# Liver metabolites in Zucker diabetic fatty rats at baseline and after six weeks of vehicle or OPC-163493

Male Zucker diabetic fatty (ZDF) rats, which lack a working leptin receptor and develop type 2 diabetes, had liver sampled at 11 weeks of age as a baseline. Other rats were then dosed orally for six weeks with either vehicle or OPC-163493 at 6 mg/kg/day before their livers were taken at 17 weeks. OPC-163493 is a mitochondrial uncoupler that collects mainly in liver and kidney; it lets protons leak across the inner mitochondrial membrane, which lowers the efficiency of ATP production and increases energy expenditure. Polar metabolites were measured by capillary electrophoresis–mass spectrometry.

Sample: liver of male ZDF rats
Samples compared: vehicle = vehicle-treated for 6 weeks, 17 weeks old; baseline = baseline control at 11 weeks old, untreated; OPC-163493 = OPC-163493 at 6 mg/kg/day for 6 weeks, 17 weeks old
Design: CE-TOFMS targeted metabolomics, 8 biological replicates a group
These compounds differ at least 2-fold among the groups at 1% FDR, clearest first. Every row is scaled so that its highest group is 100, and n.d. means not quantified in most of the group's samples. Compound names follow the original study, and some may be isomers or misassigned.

| metabolite | vehicle | baseline | OPC-163493 |
| --- | --- | --- | --- |
| 2-Phosphoglyceric acid | 100 | 32 | 75 |
| Phosphoenolpyruvic acid | 100 | 33 | 77 |
| 3-Phosphoglyceric acid | 100 | 45 | 84 |
| ATP | 100 | 43 | 68 |
| 2-Hydroxyglutaric acid | 43 | 100 | 62 |
| GTP | 100 | 50 | 73 |

The glycolytic intermediates 3-phosphoglycerate, 2-phosphoglycerate and phosphoenolpyruvate, together with ATP and GTP, are highest in vehicle-treated livers, lowest at baseline and intermediate after OPC-163493. 2-Hydroxyglutarate shows the reverse pattern and is highest at baseline. The baseline animals are six weeks younger, so comparisons with them reflect both ageing and the progression of diabetes over that period, not the drug alone.